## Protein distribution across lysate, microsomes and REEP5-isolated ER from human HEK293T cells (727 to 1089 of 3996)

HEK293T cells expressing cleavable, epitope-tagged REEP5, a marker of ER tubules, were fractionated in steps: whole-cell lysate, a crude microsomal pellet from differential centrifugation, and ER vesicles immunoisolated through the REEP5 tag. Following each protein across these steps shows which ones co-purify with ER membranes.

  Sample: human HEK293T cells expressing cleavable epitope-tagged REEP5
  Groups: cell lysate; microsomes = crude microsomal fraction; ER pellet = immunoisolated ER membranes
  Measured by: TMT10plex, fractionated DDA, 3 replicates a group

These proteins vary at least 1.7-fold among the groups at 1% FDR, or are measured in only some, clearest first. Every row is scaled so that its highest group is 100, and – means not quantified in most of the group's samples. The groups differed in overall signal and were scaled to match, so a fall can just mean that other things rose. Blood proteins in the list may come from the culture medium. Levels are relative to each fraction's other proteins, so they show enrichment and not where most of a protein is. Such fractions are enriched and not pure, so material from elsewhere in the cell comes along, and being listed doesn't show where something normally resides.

| gene | name | cell lysate | microsomes | ER pellet |
| --- | --- | --- | --- | --- |
| ZNF700 | Zinc finger protein 700 | 11 | 14 | 100 |
| GLT8D1 | Glycosyltransferase 8 domain-containing protein 1 | 8 | 23 | 100 |
| RAB34 | Ras-related protein Rab-34 | 12 | 28 | 100 |
| RAB29 | Ras-related protein Rab-7L1 | 13 | 26 | 100 |
| CRACR2A | EF-hand calcium-binding domain-containing protein 4B | 11 | 28 | 100 |
| ITGAV | Integrin alpha-V | 10 | 20 | 100 |
| ITGB1 | Integrin beta-1 | 9 | 21 | 100 |
| AGPAT2 | 1-acyl-sn-glycerol-3-phosphate acyltransferase beta | 13 | 17 | 100 |
| COL4A2 | Collagen alpha-2(IV) chain | 10 | 27 | 100 |
| TM9SF4 | Transmembrane 9 superfamily member 4 | 12 | 41 | 100 |
| UGCG | Ceramide glucosyltransferase | 13 | 23 | 100 |
| LRP12 | Low-density lipoprotein receptor-related protein 12 | 14 | 28 | 100 |
| FUCA2 | Plasma alpha-L-fucosidase | 12 | 25 | 100 |
| MGRN1 | E3 ubiquitin-protein ligase MGRN1 | 14 | 27 | 100 |
| PEX16 | Peroxisomal membrane protein PEX16 | 8 | 24 | 100 |
| GPR180 | Integral membrane protein GPR180 | 12 | 33 | 100 |
| GXYLT2 | Glucoside xylosyltransferase 2 | 10 | 24 | 100 |
| CERS2 | Ceramide synthase 2 | 13 | 16 | 100 |
| GRID1 | Glutamate receptor ionotropic, delta-1 | 14 | 25 | 100 |
| SDK1 | Protein sidekick-1 | 12 | 16 | 100 |
| GALNT4 | Polypeptide N-acetylgalactosaminyltransferase 4 | 10 | 43 | 100 |
| SLF2 | SMC5-SMC6 complex localization factor protein 2 | 9 | 14 | 100 |
| MFSD8 | Major facilitator superfamily domain-containing protein 8 | 12 | 27 | 100 |
| ABCA3 | Phospholipid-transporting ATPase ABCA3 | 12 | 29 | 100 |
| IL27RA | Interleukin-27 receptor subunit alpha | 11 | 17 | 100 |
| GLB1L2 | Beta-galactosidase-1-like protein 2 | 14 | 27 | 100 |
| RET | Proto-oncogene tyrosine-protein kinase receptor Ret | 13 | 22 | 100 |
| ZDHHC17 | Palmitoyltransferase ZDHHC17 | 13 | 38 | 100 |
| CEP295 | Centrosomal protein of 295 kDa | 13 | 23 | 100 |
| CLN3 | Battenin | 13 | 40 | 100 |
| MRPL20 | Large ribosomal subunit protein bL20m | 11 | 25 | 100 |
| RAB39A | Ras-related protein Rab-39A | 13 | 31 | 100 |
| TXNDC15 | Thioredoxin domain-containing protein 15 | 15 | 22 | 100 |
| SLC35F1 | Solute carrier family 35 member F1 | 11 | 34 | 100 |
| RAB15 | Ras-related protein Rab-15 | 12 | 31 | 100 |
| MTARC1 | Mitochondrial amidoxime-reducing component 1 | 13 | 17 | 100 |
| LAMA1 | Laminin subunit alpha-1 | 14 | 29 | 100 |
| EGFL7 | Epidermal growth factor-like protein 7 | 10 | 38 | 100 |
| PIGN | GPI ethanolamine phosphate transferase 1 | 13 | 37 | 100 |
| RINT1 | RAD50-interacting protein 1 | 12 | 17 | 100 |
| CD63 | CD63 antigen | 14 | 37 | 100 |
| TMEM59L | Transmembrane protein 59-like | 10 | 28 | 100 |
| RAB33B | Ras-related protein Rab-33B | 13 | 27 | 100 |
| DECR1 | 2,4-dienoyl-CoA reductase [(3E)-enoyl-CoA-producing], mitochondrial | 11 | 12 | 100 |
| RAB20 | Ras-related protein Rab-20 | 11 | 21 | 100 |
| PDIA5 | Protein disulfide-isomerase A5 | 9 | 20 | 100 |
| EDEM2 | ER degradation-enhancing alpha-mannosidase-like protein 2 | 13 | 24 | 100 |
| RTN2 | Reticulon-2 | 14 | 21 | 100 |
| PLXNB2 | Plexin-B2 | 10 | 26 | 100 |
| PKD2 | Polycystin-2 | 14 | 43 | 100 |
| ADAM9 | Disintegrin and metalloproteinase domain-containing protein 9 | 12 | 38 | 100 |
| SUMF1 | Formylglycine-generating enzyme | 10 | 21 | 100 |
| MANEAL | Glycoprotein endo-alpha-1,2-mannosidase-like protein | 9 | 28 | 100 |
| SRSF8 | Serine/arginine-rich splicing factor 8 | 69 | 100 | 5 |
| FAR2 | Fatty acyl-CoA reductase 2 | 13 | 34 | 100 |
| COL6A1 | Collagen alpha-1(VI) chain | 14 | 22 | 100 |
| STX17 | Syntaxin-17 | 13 | 22 | 100 |
| FAR1 | Fatty acyl-CoA reductase 1 | 12 | 31 | 100 |
| ACAA1 | 3-ketoacyl-CoA thiolase, peroxisomal | 12 | 37 | 100 |
| ERMP1 | Endoplasmic reticulum metallopeptidase 1 | 14 | 19 | 100 |
| RNF185 | E3 ubiquitin-protein ligase RNF185 | 13 | 28 | 100 |
| RAB11B | Ras-related protein Rab-11B | 12 | 30 | 100 |
| SCARA3 | Scavenger receptor class A member 3 | 14 | 31 | 100 |
| NCLN | BOS complex subunit NCLN | 12 | 19 | 100 |
| TMT1B | Thiol S-methyltransferase TMT1B | 13 | 19 | 100 |
| ACBD5 | Acyl-CoA-binding domain-containing protein 5 | 10 | 26 | 100 |
| COLEC12 | Collectin-12 | 13 | 38 | 100 |
| SEMA4C | Semaphorin-4C | 16 | 59 | 100 |
| SORL1 | Sortilin-related receptor | 13 | 34 | 100 |
| CACNA2D1 | Voltage-dependent calcium channel subunit alpha-2/delta-1 | 11 | 25 | 100 |
| RAB9A | Ras-related protein Rab-9A | 15 | 38 | 100 |
| UGGT1 | UDP-glucose:glycoprotein glucosyltransferase 1 | 11 | 43 | 100 |
| COLGALT1 | Procollagen galactosyltransferase 1 | 11 | 29 | 100 |
| BET1L | BET1-like protein | 12 | 39 | 100 |
| NAGPA | N-acetylglucosamine-1-phosphodiester alpha-N-acetylglucosaminidase | 13 | 54 | 100 |
| MICAL2 | [F-actin]-monooxygenase MICAL2 | 16 | 17 | 100 |
| ERO1B | ERO1-like protein beta | 10 | 19 | 100 |
| PTPRK | Receptor-type tyrosine-protein phosphatase kappa | 16 | 29 | 100 |
| ENPP1 | Ectonucleotide pyrophosphatase/phosphodiesterase family member 1 | 14 | 32 | 100 |
| SLC35A2 | UDP-galactose translocator | 14 | 30 | 100 |
| ABCC10 | ATP-binding cassette sub-family C member 10 | 16 | 23 | 100 |
| DOCK7 | Dedicator of cytokinesis protein 7 | 15 | 20 | 100 |
| ZW10 | Centromere/kinetochore protein zw10 homolog | 15 | 20 | 100 |
| KCT2 | Keratinocyte-associated transmembrane protein 2 | 13 | 49 | 100 |
| PRR11 | Proline-rich protein 11 | 10 | 21 | 100 |
| MFAP3L | Microfibrillar-associated protein 3-like | 13 | 26 | 100 |
| RAB8B | Ras-related protein Rab-8B | 12 | 31 | 100 |
| GPC2 | Glypican-2 | 12 | 27 | 100 |
| MANEA | Glycoprotein endo-alpha-1,2-mannosidase | 14 | 32 | 100 |
| USP19 | Ubiquitin carboxyl-terminal hydrolase 19 | 16 | 21 | 100 |
| EIF3J | Eukaryotic translation initiation factor 3 subunit J | 100 | 55 | 12 |
| SPON1 | Spondin-1 | 14 | 30 | 100 |
| LRP5 | Low-density lipoprotein receptor-related protein 5 | 15 | 22 | 100 |
| RAB8A | Ras-related protein Rab-8A | 12 | 32 | 100 |
| SORCS1 | VPS10 domain-containing receptor SorCS1 | 4 | 12 | 100 |
| SNX25 | Sorting nexin-25 | 9 | 18 | 100 |
| TM9SF3 | Transmembrane 9 superfamily member 3 | 14 | 46 | 100 |
| FUT8 | Alpha-(1,6)-fucosyltransferase | 13 | 40 | 100 |
| GALNT6 | Polypeptide N-acetylgalactosaminyltransferase 6 | 12 | 25 | 100 |
| NFE2L1 | Endoplasmic reticulum membrane sensor NFE2L1 | 11 | 26 | 100 |
| CCDC136 | Coiled-coil domain-containing protein 136 | 15 | 23 | 100 |
| RAB13 | Ras-related protein Rab-13 | 13 | 36 | 100 |
| GSDMA | Gasdermin-A | 11 | 15 | 100 |
| POFUT1 | GDP-fucose protein O-fucosyltransferase 1 | 13 | 24 | 100 |
| SLC38A10 | Solute carrier family 38 member 10 | 11 | 26 | 100 |
| BZW2 | eIF5-mimic protein 1 | 16 | 14 | 100 |
| ETNK1 | Ethanolamine kinase 1 | 17 | 20 | 100 |
| FAM8A1 | Protein FAM8A1 | 14 | 32 | 100 |
| SLC9A7 | Sodium/hydrogen exchanger 7 | 15 | 35 | 100 |
| PTPRJ | Receptor-type tyrosine-protein phosphatase eta | 12 | 26 | 100 |
| VPS13A | Intermembrane lipid transfer protein VPS13A | 17 | 22 | 100 |
| NDST2 | Bifunctional heparan sulfate N-deacetylase/N-sulfotransferase 2 | 12 | 26 | 100 |
| RXYLT1 | Ribitol-5-phosphate xylosyltransferase 1 | 15 | 31 | 100 |
| PHYH | Phytanoyl-CoA dioxygenase, peroxisomal | 15 | 43 | 100 |
| PRIM1 | DNA primase small subunit | 11 | 11 | 100 |
| TGFBR1 | TGF-beta receptor type-1 | 16 | 32 | 100 |
| SIL1 | Nucleotide exchange factor SIL1 | 15 | 25 | 100 |
| NDST1 | Bifunctional heparan sulfate N-deacetylase/N-sulfotransferase 1 | 15 | 40 | 100 |
| UBE4A | Ubiquitin conjugation factor E4 A | 15 | 31 | 100 |
| GLG1 | Golgi apparatus protein 1 | 12 | 26 | 100 |
| SLC6A15 | Sodium-dependent neutral amino acid transporter B(0)AT2 | 11 | 41 | 100 |
| IGF2R | Cation-independent mannose-6-phosphate receptor | 16 | 70 | 100 |
| PCNX3 | Pecanex-like protein 3 | 12 | 35 | 100 |
| FGFR1OP2 | FGFR1 oncogene partner 2 | 13 | 22 | 100 |
| TMEM30A | Cell cycle control protein 50A | 13 | 27 | 100 |
| CYBRD1 | Plasma membrane ascorbate-dependent reductase CYBRD1 | 10 | 27 | 100 |
| TMPO | Lamina-associated polypeptide 2, isoform alpha | 13 | 20 | 100 |
| SLC12A6 | Solute carrier family 12 member 6 | 13 | 38 | 100 |
| P3H3 | Prolyl 3-hydroxylase 3 | 13 | 20 | 100 |
| NPTN | Neuroplastin | 13 | 24 | 100 |
| CD109 | CD109 antigen | 16 | 31 | 100 |
| CHSY1 | Chondroitin sulfate synthase 1 | 12 | 26 | 100 |
| GOLM2 | Protein GOLM2 | 14 | 26 | 100 |
| STRN | Striatin | 15 | 24 | 100 |
| AGRN | Agrin | 17 | 41 | 100 |
| SLC9A6 | Sodium/hydrogen exchanger 6 | 15 | 48 | 100 |
| TRPV4 | Transient receptor potential cation channel subfamily V member 4 | 15 | 22 | 100 |
| SLC26A11 | Sodium-independent sulfate anion transporter | 18 | 32 | 100 |
| SREBF2 | Sterol regulatory element-binding protein 2 | 16 | 25 | 100 |
| GPC4 | Glypican-4 | 18 | 33 | 100 |
| CCDC43 | Coiled-coil domain-containing protein 43 | 100 | 58 | 17 |
| SLC41A1 | Solute carrier family 41 member 1 | 14 | 25 | 100 |
| MAN1A2 | Mannosyl-oligosaccharide 1,2-alpha-mannosidase IB | 13 | 40 | 100 |
| POM121 | Nuclear envelope pore membrane protein POM 121 | 10 | 24 | 100 |
| POM121C | Nuclear envelope pore membrane protein POM 121C | 10 | 24 | 100 |
| TMEFF1 | Tomoregulin-1 | 11 | 19 | 100 |
| ENOPH1 | Enolase-phosphatase E1 | 14 | 22 | 100 |
| SEMA3F | Semaphorin-3F | 16 | 31 | 100 |
| SEMA3C | Semaphorin-3C | 18 | 34 | 100 |
| RCC1L | RCC1-like G exchanging factor-like protein | 16 | 25 | 100 |
| GOLGA5 | Golgin subfamily A member 5 | 14 | 53 | 100 |
| SLC9A1 | Sodium/hydrogen exchanger 1 | 9 | 27 | 100 |
| SEMA7A | Semaphorin-7A | 15 | 31 | 100 |
| NSMCE3 | Non-structural maintenance of chromosomes element 3 homolog | 20 | 21 | 100 |
| SLC35E1 | Solute carrier family 35 member E1 | 15 | 47 | 100 |
| CELSR3 | Cadherin EGF LAG seven-pass G-type receptor 3 | 17 | 27 | 100 |
| NDFIP2 | NEDD4 family-interacting protein 2 | 18 | 43 | 100 |
| BCAM | Basal cell adhesion molecule | 15 | 35 | 100 |
| ATP9A | Probable phospholipid-transporting ATPase IIA | 16 | 46 | 100 |
| BACE1 | Beta-secretase 1 | 19 | 45 | 100 |
| GUSB | Beta-glucuronidase | 13 | 42 | 100 |
| GALNT2 | Polypeptide N-acetylgalactosaminyltransferase 2 | 13 | 46 | 100 |
| SMPD4 | Sphingomyelin phosphodiesterase 4 | 14 | 26 | 100 |
| ATP6V0D1 | V-type proton ATPase subunit d 1 | 15 | 56 | 100 |
| SLC26A6 | Solute carrier family 26 member 6 | 11 | 34 | 100 |
| PLXDC2 | Plexin domain-containing protein 2 | 14 | 71 | 100 |
| TMCC3 | Transmembrane and coiled-coil domain protein 3 | 17 | 19 | 100 |
| ATL1 | Atlastin-1 | 12 | 24 | 100 |
| SEMA4D | Semaphorin-4D | 16 | 30 | 100 |
| FRRS1 | Ferric-chelate reductase 1 | 16 | 63 | 100 |
| COBL | Protein cordon-bleu | 16 | 20 | 100 |
| TDRD3 | Tudor domain-containing protein 3 | 16 | 27 | 100 |
| ABCD4 | Lysosomal cobalamin transporter ABCD4 | 14 | 29 | 100 |
| CANT1 | Soluble calcium-activated nucleotidase 1 | 17 | 42 | 100 |
| SDF2L1 | Stromal cell-derived factor 2-like protein 1 | 15 | 31 | 100 |
| BMPR1A | Bone morphogenetic protein receptor type-1A | 15 | 31 | 100 |
| NRP2 | Neuropilin-2 | 16 | 31 | 100 |
| PEX11B | Peroxisomal membrane protein 11B | 11 | 22 | 100 |
| PGAP1 | GPI inositol-deacylase | 21 | 16 | 100 |
| LIN9 | Protein lin-9 homolog | 12 | 18 | 100 |
| EDEM1 | ER degradation-enhancing alpha-mannosidase-like protein 1 | 18 | 25 | 100 |
| LRRC8E | Volume-regulated anion channel subunit LRRC8E | 10 | 18 | 100 |
| TM9SF1 | Transmembrane 9 superfamily member 1 | 15 | 36 | 100 |
| FKBP2 | Peptidyl-prolyl cis-trans isomerase FKBP2 | 15 | 23 | 100 |
| STX8 | Syntaxin-8 | 12 | 47 | 100 |
| ACVR1B | Activin receptor type-1B | 17 | 37 | 100 |
| PSEN2 | Presenilin-2 | 13 | 34 | 100 |
| ZNF16 | Zinc finger protein 16 | 16 | 16 | 100 |
| SET | Protein SET | 100 | 46 | 14 |
| OSBPL3 | Oxysterol-binding protein-related protein 3 | 19 | 26 | 100 |
| MAN1B1 | Endoplasmic reticulum mannosyl-oligosaccharide 1,2-alpha-mannosidase | 14 | 50 | 100 |
| LGMN | Legumain | 14 | 22 | 100 |
| RDH14 | Retinol dehydrogenase 14 | 16 | 18 | 100 |
| B3GALT6 | Beta-1,3-galactosyltransferase 6 | 15 | 49 | 100 |
| AGPAT1 | 1-acyl-sn-glycerol-3-phosphate acyltransferase alpha | 20 | 27 | 100 |
| ZHX1 | Zinc fingers and homeoboxes protein 1 | 17 | 31 | 100 |
| EFCAB14 | EF-hand calcium-binding domain-containing protein 14 | 16 | 62 | 100 |
| QSOX2 | Sulfhydryl oxidase 2 | 20 | 42 | 100 |
| RAB24 | Ras-related protein Rab-24 | 14 | 21 | 100 |
| SYNE1 | Nesprin-1 | 16 | 28 | 100 |
| SIAE | Sialate O-acetylesterase | 20 | 31 | 100 |
| EIF3K | Eukaryotic translation initiation factor 3 subunit K | 100 | 82 | 20 |
| DYNC1LI2 | Cytoplasmic dynein 1 light intermediate chain 2 | 100 | 82 | 19 |
| LSM4 | U6 snRNA-associated Sm-like protein LSm4 | 14 | 13 | 100 |
| RPL26L1 | Ribosomal protein uL24-like | 19 | 100 | 7 |
| SV2A | Synaptic vesicle glycoprotein 2A | 13 | 37 | 100 |
| PRDX4 | Peroxiredoxin-4 | 13 | 21 | 100 |
| RPL31 | Large ribosomal subunit protein eL31 | 14 | 100 | 10 |
| TAOK2 | Serine/threonine-protein kinase TAO2 | 20 | 33 | 100 |
| MGAT2 | Alpha-1,6-mannosyl-glycoprotein 2-beta-N-acetylglucosaminyltransferase | 15 | 49 | 100 |
| GRAMD1B | Protein Aster-B | 18 | 29 | 100 |
| SEC22A | Vesicle-trafficking protein SEC22a | 16 | 40 | 100 |
| PDLIM7 | PDZ and LIM domain protein 7 | 20 | 23 | 100 |
| GLI2 | Zinc finger protein GLI2 | 20 | 24 | 100 |
| SLC35B2 | Adenosine 3'-phospho 5'-phosphosulfate transporter 1 | 20 | 25 | 100 |
| PAFAH2 | Platelet-activating factor acetylhydrolase 2, cytoplasmic | 17 | 23 | 100 |
| ADAM15 | Disintegrin and metalloproteinase domain-containing protein 15 | 13 | 24 | 100 |
| RNF130 | E3 ubiquitin-protein ligase RNF130 | 17 | 38 | 100 |
| ADCY6 | Adenylate cyclase type 6 | 14 | 38 | 100 |
| PEX14 | Peroxisomal membrane protein PEX14 | 14 | 40 | 100 |
| SCARB1 | Scavenger receptor class B member 1 | 17 | 29 | 100 |
| BARD1 | BRCA1-associated RING domain protein 1 | 15 | 27 | 100 |
| PRCP | Lysosomal Pro-X carboxypeptidase | 18 | 35 | 100 |
| RPS8 | Small ribosomal subunit protein eS8 | 19 | 100 | 10 |
| BMPR1B | Bone morphogenetic protein receptor type-1B | 15 | 32 | 100 |
| GALNT10 | Polypeptide N-acetylgalactosaminyltransferase 10 | 15 | 34 | 100 |
| PEX10 | Peroxisome biogenesis factor 10 | 12 | 36 | 100 |
| ARIH2 | E3 ubiquitin-protein ligase ARIH2 | 100 | 55 | 20 |
| TMEM87A | Transmembrane protein 87A | 16 | 65 | 100 |
| TMEM168 | Transmembrane protein 168 | 17 | 48 | 100 |
| TCTN3 | Tectonic-3 | 17 | 25 | 100 |
| SYNE2 | Nesprin-2 | 16 | 33 | 100 |
| PCNX1 | Pecanex-like protein 1 | 17 | 39 | 100 |
| SCAMP3 | Secretory carrier-associated membrane protein 3 | 16 | 64 | 100 |
| GPR108 | Protein GPR108 | 16 | 50 | 100 |
| DLG5 | Disks large homolog 5 | 19 | 28 | 100 |
| DCAF12 | DDB1- and CUL4-associated factor 12 | 66 | 100 | 17 |
| EPHA2 | Ephrin type-A receptor 2 | 12 | 27 | 100 |
| PRAME | Melanoma antigen preferentially expressed in tumors | 55 | 100 | 21 |
| RAB35 | Ras-related protein Rab-35 | 15 | 37 | 100 |
| GNPAT | Dihydroxyacetone phosphate acyltransferase | 14 | 42 | 100 |
| SEMA6A | Semaphorin-6A | 18 | 35 | 100 |
| TTL | Tubulin--tyrosine ligase | 12 | 20 | 100 |
| SDC2 | Syndecan-2 | 17 | 37 | 100 |
| MAN2A2 | Alpha-mannosidase 2x | 15 | 31 | 100 |
| TRMT10A | tRNA methyltransferase 10 homolog A | 18 | 27 | 100 |
| FRRS1L | DOMON domain-containing protein FRRS1L | 15 | 16 | 100 |
| TBC1D10A | TBC1 domain family member 10A | 22 | 23 | 100 |
| GOLIM4 | Golgi integral membrane protein 4 | 14 | 36 | 100 |
| RMDN3 | Regulator of microtubule dynamics protein 3 | 14 | 17 | 100 |
| GLA | Alpha-galactosidase A | 18 | 29 | 100 |
| GON4L | GON-4-like protein | 20 | 33 | 100 |
| PPT1 | Palmitoyl-protein thioesterase 1 | 15 | 28 | 100 |
| KLC3 | Kinesin light chain 3 | 21 | 21 | 100 |
| NACA | Nascent polypeptide-associated complex subunit alpha, muscle-specific form | 100 | 58 | 18 |
| FZD3 | Frizzled-3 | 18 | 22 | 100 |
| POMGNT1 | Protein O-linked-mannose beta-1,2-N-acetylglucosaminyltransferase 1 | 21 | 36 | 100 |
| NAT14 | Probable N-acetyltransferase 14 | 20 | 32 | 100 |
| ACSL1 | Long-chain-fatty-acid--CoA ligase 1 | 18 | 27 | 100 |
| ATG9A | Autophagy-related protein 9A | 20 | 87 | 100 |
| MACROH2A1 | Core histone macro-H2A.1 | 15 | 36 | 100 |
| ACVR2B | Activin receptor type-2B | 20 | 32 | 100 |
| RPL5 | Large ribosomal subunit protein uL18 | 23 | 100 | 9 |
| FADS2 | Acyl-CoA 6-desaturase | 15 | 30 | 100 |
| CTBP1 | C-terminal-binding protein 1 | 100 | 69 | 22 |
| GEMIN8 | Gem-associated protein 8 | 27 | 100 | 21 |
| RPS26 | Small ribosomal subunit protein eS26 | 21 | 100 | 6 |
| LRP11 | Low-density lipoprotein receptor-related protein 11 | 17 | 32 | 100 |
| OSBPL6 | Oxysterol-binding protein-related protein 6 | 22 | 25 | 100 |
| CLINT1 | Clathrin interactor 1 | 18 | 59 | 100 |
| QSOX1 | Sulfhydryl oxidase 1 | 13 | 31 | 100 |
| SDF4 | 45 kDa calcium-binding protein | 20 | 71 | 100 |
| IFNAR1 | Interferon alpha/beta receptor 1 | 16 | 38 | 100 |
| FKRP | Ribitol 5-phosphate transferase FKRP | 18 | 45 | 100 |
| VAMP4 | Vesicle-associated membrane protein 4 | 14 | 62 | 100 |
| CDCA7L | Cell division cycle-associated 7-like protein | 21 | 32 | 100 |
| FUT10 | GDP-fucose protein O-fucosyltransferase 3 | 22 | 30 | 100 |
| GIGYF1 | GRB10-interacting GYF protein 1 | 22 | 17 | 100 |
| HNRNPH3 | Heterogeneous nuclear ribonucleoprotein H3 | 46 | 100 | 7 |
| SRSF2 | Serine/arginine-rich splicing factor 2 | 66 | 100 | 12 |
| IL6ST | Interleukin-6 receptor subunit beta | 18 | 49 | 100 |
| DCHS1 | Protocadherin-16 | 19 | 32 | 100 |
| CLN6 | Ceroid-lipofuscinosis neuronal protein 6 | 23 | 28 | 100 |
| RAP1B | Ras-related protein Rap-1b | 15 | 40 | 100 |
| GAL | Galanin peptides | 14 | 17 | 100 |
| ACADVL | Very long-chain specific acyl-CoA dehydrogenase, mitochondrial | 18 | 17 | 100 |
| NR2F1 | COUP transcription factor 1 | 18 | 34 | 100 |
| FHL1 | Four and a half LIM domains protein 1 | 100 | 91 | 21 |
| SLC2A13 | Proton myo-inositol cotransporter | 19 | 47 | 100 |
| ACOX1 | Peroxisomal acyl-coenzyme A oxidase 1 | 16 | 47 | 100 |
| PLTP | Phospholipid transfer protein | 17 | 29 | 100 |
| CEMIP2 | Cell surface hyaluronidase CEMIP2 | 13 | 64 | 100 |
| XPR1 | Solute carrier family 53 member 1 | 15 | 39 | 100 |
| RPL26 | Large ribosomal subunit protein uL24 | 20 | 100 | 10 |
| VCAN | Versican core protein | 12 | 34 | 100 |
| ENPP4 | Bis(5'-adenosyl)-triphosphatase ENPP4 | 22 | 67 | 100 |
| TSPAN31 | Tetraspanin-31 | 16 | 58 | 100 |
| GBA1 | Lysosomal acid glucosylceramidase | 20 | 39 | 100 |
| AGPS | Alkyldihydroxyacetonephosphate synthase, peroxisomal | 17 | 42 | 100 |
| HSD17B4 | Peroxisomal multifunctional enzyme type 2 | 16 | 43 | 100 |
| PIEZO1 | Piezo-type mechanosensitive ion channel component 1 | 19 | 26 | 100 |
| PI4K2A | Phosphatidylinositol 4-kinase type 2-alpha | 21 | 59 | 100 |
| TMC7 | Transmembrane channel-like protein 7 | 14 | 23 | 100 |
| KRAS | GTPase KRas | 15 | 41 | 100 |
| CROT | Peroxisomal carnitine O-octanoyltransferase | 20 | 30 | 100 |
| PRORP | Mitochondrial ribonuclease P catalytic subunit | 100 | 37 | 11 |
| STRN3 | Striatin-3 | 21 | 32 | 100 |
| IMPACT | Protein IMPACT | 100 | 68 | 20 |
| CNNM2 | Metal transporter CNNM2 | 20 | 42 | 100 |
| RAP1A | Ras-related protein Rap-1A | 15 | 42 | 100 |
| NELL2 | Protein kinase C-binding protein NELL2 | 23 | 30 | 100 |
| AIMP2 | Aminoacyl tRNA synthase complex-interacting multifunctional protein 2 | 17 | 39 | 100 |
| DAGLB | Diacylglycerol lipase-beta | 19 | 45 | 100 |
| GMPPA | Mannose-1-phosphate guanylyltransferase regulatory subunit alpha | 20 | 17 | 100 |
| ZBED4 | Zinc finger BED domain-containing protein 4 | 15 | 21 | 100 |
| SOD2 | Superoxide dismutase [Mn], mitochondrial | 100 | 27 | 14 |
| ERLEC1 | Endoplasmic reticulum lectin 1 | 20 | 25 | 100 |
| KIAA0586 | Protein TALPID3 | 20 | 21 | 100 |
| SLC38A2 | Sodium-coupled neutral amino acid symporter 2 | 18 | 64 | 100 |
| DMAP1 | DNA methyltransferase 1-associated protein 1 | 23 | 30 | 100 |
| FBXW9 | F-box/WD repeat-containing protein 9 | 23 | 30 | 100 |
| ZNF362 | Zinc finger protein 362 | 20 | 32 | 100 |
| FUS | RNA-binding protein FUS | 100 | 76 | 16 |
| MCL1 | Induced myeloid leukemia cell differentiation protein Mcl-1 | 19 | 26 | 100 |
| ATF6B | Cyclic AMP-dependent transcription factor ATF-6 beta | 22 | 29 | 100 |
| TENM3 | Teneurin-3 | 15 | 33 | 100 |
| SLC10A4 | Sodium/bile acid cotransporter 4 | 18 | 68 | 100 |
| SRSF1 | Serine/arginine-rich splicing factor 1 | 21 | 100 | 14 |
| TMEM94 | Transmembrane protein 94 | 16 | 30 | 100 |
| PPP1R12C | Protein phosphatase 1 regulatory subunit 12C | 29 | 23 | 100 |
| AGPAT5 | 1-acyl-sn-glycerol-3-phosphate acyltransferase epsilon | 22 | 26 | 100 |
| ALKBH4 | Alpha-ketoglutarate-dependent dioxygenase alkB homolog 4 | 100 | 62 | 22 |
| SRSF5 | Serine/arginine-rich splicing factor 5 | 27 | 100 | 16 |
| WWOX | WW domain-containing oxidoreductase | 20 | 31 | 100 |
| POGLUT1 | Protein O-glucosyltransferase 1 | 19 | 33 | 100 |
| NRAS | GTPase NRas | 16 | 41 | 100 |
| CLCN3 | H(+)/Cl(-) exchange transporter 3 | 20 | 64 | 100 |
| NDUFA9 | NADH dehydrogenase [ubiquinone] 1 alpha subcomplex subunit 9, mitochondrial | 20 | 24 | 100 |
| FAM234A | Protein FAM234A | 12 | 33 | 100 |
| NCSTN | Nicastrin | 22 | 42 | 100 |
| SCARF2 | Scavenger receptor class F member 2 | 16 | 40 | 100 |
| MET | Hepatocyte growth factor receptor | 19 | 35 | 100 |
| ADGRL2 | Adhesion G protein-coupled receptor L2 | 16 | 34 | 100 |
| LMBRD2 | G-protein coupled receptor-associated protein LMBRD2 | 20 | 78 | 100 |
| LRP8 | Low-density lipoprotein receptor-related protein 8 | 18 | 49 | 100 |
| IMPDH1 | Inosine-5'-monophosphate dehydrogenase 1 | 23 | 100 | 18 |
| FAM20B | Glycosaminoglycan xylosylkinase | 20 | 43 | 100 |
| PITRM1 | Presequence protease, mitochondrial | 100 | 26 | 16 |
| NUCB1 | Nucleobindin-1 | 17 | 71 | 100 |
| GPR155 | Lysosomal cholesterol signaling protein | 20 | 48 | 100 |
| DDAH2 | Putative hydrolase DDAH2 | 100 | 77 | 23 |
| TADA2B | Transcriptional adapter 2-beta | 17 | 19 | 100 |
| PLOD3 | Multifunctional procollagen lysine hydroxylase and glycosyltransferase LH3 | 16 | 28 | 100 |
| VPS37B | Vacuolar protein sorting-associated protein 37B | 100 | 65 | 17 |
| VTI1A | Vesicle transport through interaction with t-SNAREs homolog 1A | 19 | 73 | 100 |
| RPS27A | Ubiquitin-ribosomal protein eS31 fusion protein | 22 | 32 | 100 |
| SLC12A9 | Solute carrier family 12 member 9 | 20 | 41 | 100 |
| XPO5 | Exportin-5 | 100 | 57 | 19 |
| ADAMTS1 | A disintegrin and metalloproteinase with thrombospondin motifs 1 | 19 | 32 | 100 |
| ACAD11 | Acyl-CoA dehydrogenase family member 11 | 14 | 34 | 100 |
| UXS1 | UDP-glucuronic acid decarboxylase 1 | 18 | 24 | 100 |
| RPL15 | Large ribosomal subunit protein eL15 | 19 | 100 | 15 |
| GALNT11 | Polypeptide N-acetylgalactosaminyltransferase 11 | 18 | 39 | 100 |